Title: Phospholipids and free fatty acids in rat colon and azoxymethane-induced colon tumours with and without fish oil (negative-mode LC-MS)

Rats were given azoxymethane (AOM), a chemical carcinogen that induces colon tumours in rodents, or left untreated, with or without fish oil, which is rich in the omega-3 fatty acids EPA and DHA. Normal-appearing colon was sampled from all four groups, and tumours were also taken from AOM-treated rats. Lipid extracts were profiled by reversed-phase LC-MS in negative ion mode, which mainly detects phospholipids, cardiolipins and free fatty acids.

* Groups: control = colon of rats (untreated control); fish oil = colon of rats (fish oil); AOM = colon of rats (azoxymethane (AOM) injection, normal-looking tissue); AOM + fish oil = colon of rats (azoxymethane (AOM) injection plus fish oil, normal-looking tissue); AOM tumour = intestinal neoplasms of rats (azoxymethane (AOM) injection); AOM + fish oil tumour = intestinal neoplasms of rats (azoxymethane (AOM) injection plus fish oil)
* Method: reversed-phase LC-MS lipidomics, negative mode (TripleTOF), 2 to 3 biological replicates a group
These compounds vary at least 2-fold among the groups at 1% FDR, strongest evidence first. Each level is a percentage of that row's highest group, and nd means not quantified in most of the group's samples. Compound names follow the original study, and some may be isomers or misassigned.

* PG 44:12 | control = 2, fish oil = 30, AOM = 3, AOM + fish oil = 42, AOM tumour = 8, AOM + fish oil tumour = 100
* PE P-36:5 | control = 10, fish oil = 65, AOM = 5, AOM + fish oil = 60, AOM tumour = 9, AOM + fish oil tumour = 100
* FA 22:3 | control = 31, fish oil = 7, AOM = 51, AOM + fish oil = 16, AOM tumour = 100, AOM + fish oil tumour = 80
* LPE 22:1 | control = 4, fish oil = 3, AOM = 6, AOM + fish oil = 10, AOM tumour = 66, AOM + fish oil tumour = 100
* LPE 22:0 | control = 5, fish oil = 5, AOM = 4, AOM + fish oil = 8, AOM tumour = 43, AOM + fish oil tumour = 100
* PG 42:8 | control = 40, fish oil = 3, AOM = 48, AOM + fish oil = 9, AOM tumour = 100, AOM + fish oil tumour = 27
* CL 74:9 | control = 7, fish oil = 78, AOM = 5, AOM + fish oil = 100, AOM tumour = 5, AOM + fish oil tumour = 43
* PC 34:5 | control = 3, fish oil = 100, AOM = 15, AOM + fish oil = 66, AOM tumour = 3, AOM + fish oil tumour = 89
* PE 40:4 | control = 100, fish oil = 22, AOM = 64, AOM + fish oil = 18, AOM tumour = 54, AOM + fish oil tumour = 9
* LPE 18:0 | control = 10, fish oil = 9, AOM = 10, AOM + fish oil = 17, AOM tumour = 61, AOM + fish oil tumour = 100
* FA 24:3 | control = 20, fish oil = 9, AOM = 46, AOM + fish oil = 18, AOM tumour = 95, AOM + fish oil tumour = 100
* FA 22:2 | control = 21, fish oil = 9, AOM = 39, AOM + fish oil = 22, AOM tumour = 78, AOM + fish oil tumour = 100
* FA 20:2 | control = 20, fish oil = 11, AOM = 36, AOM + fish oil = 25, AOM tumour = 68, AOM + fish oil tumour = 100
* LPE 18:1 | control = 10, fish oil = 9, AOM = 11, AOM + fish oil = 21, AOM tumour = 94, AOM + fish oil tumour = 100
* LPE 19:0 | control = 7, fish oil = 12, AOM = 14, AOM + fish oil = 20, AOM tumour = 50, AOM + fish oil tumour = 100
* PE P-42:6 | control = 19, fish oil = 100, AOM = 14, AOM + fish oil = 85, AOM tumour = 13, AOM + fish oil tumour = 69
* PG 44:8 | control = 42, fish oil = 3, AOM = 40, AOM + fish oil = 5, AOM tumour = 100, AOM + fish oil tumour = 7
* PG 40:5 | control = 47, fish oil = 5, AOM = 48, AOM + fish oil = 9, AOM tumour = 100, AOM + fish oil tumour = 25
* Arachidonic acid | control = 35, fish oil = 20, AOM = 62, AOM + fish oil = 40, AOM tumour = 92, AOM + fish oil tumour = 100
* FA 20:1 | control = 22, fish oil = 14, AOM = 40, AOM + fish oil = 31, AOM tumour = 64, AOM + fish oil tumour = 100
* PS 40:5 | control = 28, fish oil = 89, AOM = 17, AOM + fish oil = 100, AOM tumour = 10, AOM + fish oil tumour = 28
* PG 42:11 | control = 3, fish oil = 21, AOM = 2, AOM + fish oil = 37, AOM tumour = 14, AOM + fish oil tumour = 100
* FA 24:2 | control = 19, fish oil = 11, AOM = 30, AOM + fish oil = 30, AOM tumour = 65, AOM + fish oil tumour = 100
* PS 40:4 | control = 100, fish oil = 23, AOM = 67, AOM + fish oil = 18, AOM tumour = 53, AOM + fish oil tumour = 12
* PC 36:5 | control = 20, fish oil = 100, AOM = 16, AOM + fish oil = 81, AOM tumour = 25, AOM + fish oil tumour = 78
* PG 42:9 | control = 35, fish oil = 8, AOM = 22, AOM + fish oil = 26, AOM tumour = 100, AOM + fish oil tumour = 90
* PG 44:11 | control = 11, fish oil = 19, AOM = 11, AOM + fish oil = 39, AOM tumour = 43, AOM + fish oil tumour = 100
* PE 38:6 | control = 33, fish oil = 100, AOM = 19, AOM + fish oil = 57, AOM tumour = 21, AOM + fish oil tumour = 19
* PS 40:6 | control = 28, fish oil = 100, AOM = 22, AOM + fish oil = 79, AOM tumour = 14, AOM + fish oil tumour = 24
* LPE 22:2 | control = 8, fish oil = 3, AOM = 12, AOM + fish oil = 21, AOM tumour = 97, AOM + fish oil tumour = 100
* LPE 20:2 | control = 13, fish oil = 9, AOM = 19, AOM + fish oil = 20, AOM tumour = 100, AOM + fish oil tumour = 100
* FA 22:1 | control = 25, fish oil = 19, AOM = 53, AOM + fish oil = 32, AOM tumour = 64, AOM + fish oil tumour = 100
* LPE 16:1 | control = 8, fish oil = 19, AOM = 23, AOM + fish oil = 30, AOM tumour = 96, AOM + fish oil tumour = 100
* PI 34:1 | control = 33, fish oil = 100, AOM = 25, AOM + fish oil = 84, AOM tumour = 37, AOM + fish oil tumour = 47
* PI 40:6 | control = 13, fish oil = 93, AOM = 22, AOM + fish oil = 87, AOM tumour = 65, AOM + fish oil tumour = 100
* LPE 20:5 | control = 6, fish oil = 100, AOM = 36, AOM + fish oil = 74, AOM tumour = 7, AOM + fish oil tumour = 75
* PE 36:6 | control = 16, fish oil = 100, AOM = 11, AOM + fish oil = 61, AOM tumour = 22, AOM + fish oil tumour = 17
* PG 40:6 | control = 31, fish oil = 8, AOM = 32, AOM + fish oil = 19, AOM tumour = 100, AOM + fish oil tumour = 30
* PS 41:6 | control = 30, fish oil = 100, AOM = 36, AOM + fish oil = 95, AOM tumour = 8, AOM + fish oil tumour = 34
* PG 38:6 | control = 37, fish oil = 11, AOM = 23, AOM + fish oil = 23, AOM tumour = 100, AOM + fish oil tumour = 69
* PC 40:4 | control = 100, fish oil = 38, AOM = 75, AOM + fish oil = 23, AOM tumour = 97, AOM + fish oil tumour = 28
* FA 24:0 | control = 26, fish oil = 19, AOM = 69, AOM + fish oil = 43, AOM tumour = 48, AOM + fish oil tumour = 100
* FA 20:0 | control = 30, fish oil = 26, AOM = 56, AOM + fish oil = 45, AOM tumour = 63, AOM + fish oil tumour = 100
* PI 38:3 | control = 23, fish oil = 32, AOM = 20, AOM + fish oil = 32, AOM tumour = 60, AOM + fish oil tumour = 100
* FA 24:1 | control = 28, fish oil = 16, AOM = 44, AOM + fish oil = 48, AOM tumour = 56, AOM + fish oil tumour = 100
* PG 44:9 | control = 40, fish oil = 17, AOM = 34, AOM + fish oil = 20, AOM tumour = 100, AOM + fish oil tumour = 22
* PE P-38:6 | control = 37, fish oil = 93, AOM = 40, AOM + fish oil = 100, AOM tumour = 41, AOM + fish oil tumour = 79
* PE 42:5 | control = 98, fish oil = 87, AOM = 100, AOM + fish oil = 95, AOM tumour = 91, AOM + fish oil tumour = 26
* PC 33:1 | control = 36, fish oil = 39, AOM = 23, AOM + fish oil = 51, AOM tumour = 57, AOM + fish oil tumour = 100
* LPE 22:4 | control = 79, fish oil = 20, AOM = 49, AOM + fish oil = 20, AOM tumour = 100, AOM + fish oil tumour = 36
* PG 38:5 | control = 47, fish oil = 12, AOM = 52, AOM + fish oil = 23, AOM tumour = 100, AOM + fish oil tumour = 44
* PE P-40:4 | control = 100, fish oil = 36, AOM = 75, AOM + fish oil = 38, AOM tumour = 88, AOM + fish oil tumour = 35
* PC 40:8 | control = 19, fish oil = 25, AOM = 21, AOM + fish oil = 27, AOM tumour = 46, AOM + fish oil tumour = 100
* FA 22:0 | control = 27, fish oil = 23, AOM = 57, AOM + fish oil = 53, AOM tumour = 53, AOM + fish oil tumour = 100
* PE 40:3 | control = 100, fish oil = 44, AOM = 85, AOM + fish oil = 46, AOM tumour = 87, AOM + fish oil tumour = 23
* PC 38:6 | control = 26, fish oil = 100, AOM = 40, AOM + fish oil = 78, AOM tumour = 53, AOM + fish oil tumour = 84
* PE P-40:6 | control = 43, fish oil = 100, AOM = 35, AOM + fish oil = 81, AOM tumour = 36, AOM + fish oil tumour = 42
* PE 36:4 | control = 95, fish oil = 100, AOM = 66, AOM + fish oil = 84, AOM tumour = 69, AOM + fish oil tumour = 31
* PC 30:0 | control = 38, fish oil = 41, AOM = 37, AOM + fish oil = 40, AOM tumour = 80, AOM + fish oil tumour = 100
* PG 40:7 | control = 32, fish oil = 23, AOM = 29, AOM + fish oil = 36, AOM tumour = 70, AOM + fish oil tumour = 100
* PE 42:4 | control = 100, fish oil = 34, AOM = 42, AOM + fish oil = 44, AOM tumour = 46, AOM + fish oil tumour = 23
* PS 35:1 | control = 49, fish oil = 100, AOM = 35, AOM + fish oil = 77, AOM tumour = 40, AOM + fish oil tumour = 40
* PE 42:3 | control = 60, fish oil = 50, AOM = 100, AOM + fish oil = 63, AOM tumour = 42, AOM + fish oil tumour = 18
* PG 40:8 | control = 29, fish oil = 21, AOM = 23, AOM + fish oil = 33, AOM tumour = 79, AOM + fish oil tumour = 100
* CL 78:11 | control = 100, fish oil = 25, AOM = 67, AOM + fish oil = 47, AOM tumour = 35, AOM + fish oil tumour = 19
* CL 74:7 | control = 63, fish oil = 100, AOM = 46, AOM + fish oil = 75, AOM tumour = 47, AOM + fish oil tumour = 26
* PS 38:4 | control = 100, fish oil = 69, AOM = 73, AOM + fish oil = 66, AOM tumour = 67, AOM + fish oil tumour = 28
* CL 76:9 | control = 92, fish oil = 24, AOM = 100, AOM + fish oil = 53, AOM tumour = 98, AOM + fish oil tumour = 30
* FA 18:1 | control = 54, fish oil = 34, AOM = 68, AOM + fish oil = 67, AOM tumour = 80, AOM + fish oil tumour = 100
* CL 74:6 | control = 100, fish oil = 27, AOM = 89, AOM + fish oil = 49, AOM tumour = 85, AOM + fish oil tumour = 68
* PC 31:0 | control = 41, fish oil = 45, AOM = 34, AOM + fish oil = 38, AOM tumour = 75, AOM + fish oil tumour = 100
* PE 40:2 | control = 84, fish oil = 63, AOM = 100, AOM + fish oil = 74, AOM tumour = 74, AOM + fish oil tumour = 29
* PS 38:3 | control = 58, fish oil = 88, AOM = 48, AOM + fish oil = 100, AOM tumour = 40, AOM + fish oil tumour = 33
* PS 42:5 | control = 100, fish oil = 25, AOM = 48, AOM + fish oil = 36, AOM tumour = 96, AOM + fish oil tumour = 34
* PC 38:4 | control = 100, fish oil = 44, AOM = 67, AOM + fish oil = 46, AOM tumour = 84, AOM + fish oil tumour = 36
* PS 36:2 | control = 52, fish oil = 97, AOM = 45, AOM + fish oil = 100, AOM tumour = 40, AOM + fish oil tumour = 47
* CL 82:9 | control = 62, fish oil = 100, AOM = 59, AOM + fish oil = 99, AOM tumour = 31, AOM + fish oil tumour = 41
* FA 18:2 | control = 46, fish oil = 35, AOM = 64, AOM + fish oil = 71, AOM tumour = 69, AOM + fish oil tumour = 100
* PI 36:1 | control = 55, fish oil = 56, AOM = 25, AOM + fish oil = 63, AOM tumour = 65, AOM + fish oil tumour = 100
* PI 38:5 | control = 41, fish oil = 81, AOM = 30, AOM + fish oil = 70, AOM tumour = 56, AOM + fish oil tumour = 100
* PE P-38:3 | control = 74, fish oil = 41, AOM = 60, AOM + fish oil = 48, AOM tumour = 100, AOM + fish oil tumour = 49
* PE P-36:0 | control = 47, fish oil = 36, AOM = 81, AOM + fish oil = 69, AOM tumour = 99, AOM + fish oil tumour = 100
* PI 38:6 | control = 28, fish oil = 100, AOM = 42, AOM + fish oil = 85, AOM tumour = 37, AOM + fish oil tumour = 100
* PE 38:5 | control = 92, fish oil = 100, AOM = 56, AOM + fish oil = 75, AOM tumour = 52, AOM + fish oil tumour = 37
* PE 44:5 | control = 92, fish oil = 83, AOM = 100, AOM + fish oil = 74, AOM tumour = 75, AOM + fish oil tumour = 32
* PE 40:5 | control = 70, fish oil = 94, AOM = 59, AOM + fish oil = 100, AOM tumour = 39, AOM + fish oil tumour = 41
* PE P-40:3 | control = 100, fish oil = 45, AOM = 72, AOM + fish oil = 43, AOM tumour = 96, AOM + fish oil tumour = 48
* PE 36:3 | control = 97, fish oil = 100, AOM = 97, AOM + fish oil = 88, AOM tumour = 63, AOM + fish oil tumour = 35
* PE 36:2 | control = 80, fish oil = 100, AOM = 80, AOM + fish oil = 89, AOM tumour = 56, AOM + fish oil tumour = 41
* PC 40:6 | control = 39, fish oil = 100, AOM = 52, AOM + fish oil = 95, AOM tumour = 45, AOM + fish oil tumour = 66
* PI 36:3 | control = 41, fish oil = 35, AOM = 32, AOM + fish oil = 29, AOM tumour = 68, AOM + fish oil tumour = 100
* PC 36:6 | control = 30, fish oil = 100, AOM = 40, AOM + fish oil = 78, AOM tumour = 59, AOM + fish oil tumour = 69
* PC 28:0 | control = 71, fish oil = 59, AOM = 42, AOM + fish oil = 37, AOM tumour = 100, AOM + fish oil tumour = 74
* PC 35:1 | control = 33, fish oil = 46, AOM = 30, AOM + fish oil = 49, AOM tumour = 47, AOM + fish oil tumour = 100
* CL 72:8 | control = 46, fish oil = 100, AOM = 40, AOM + fish oil = 86, AOM tumour = 38, AOM + fish oil tumour = 56
* PE P-38:4 | control = 100, fish oil = 54, AOM = 75, AOM + fish oil = 52, AOM tumour = 90, AOM + fish oil tumour = 49
* PC 42:1 | control = 36, fish oil = 55, AOM = 45, AOM + fish oil = 55, AOM tumour = 65, AOM + fish oil tumour = 100
* PC 42:2 | control = 40, fish oil = 52, AOM = 46, AOM + fish oil = 73, AOM tumour = 85, AOM + fish oil tumour = 100
* PC 36:4 | control = 100, fish oil = 56, AOM = 66, AOM + fish oil = 53, AOM tumour = 94, AOM + fish oil tumour = 47
* PC 34:4 | control = 85, fish oil = 63, AOM = 51, AOM + fish oil = 46, AOM tumour = 100, AOM + fish oil tumour = 58

Several phospholipids with five or six double bonds, such as PC 34:5, PC 36:5, PE 38:6 and PS 40:6, are highest in tissue from fish-oil-fed rats. This fits omega-3 fatty acids being built into membranes. PE 40:4 and PS 40:4, probably carrying omega-6 chains, instead peak in control colon, while lysoPE species and free fatty acids, including arachidonic acid, are highest in the tumours; chain compositions are sums and some assignments are tentative.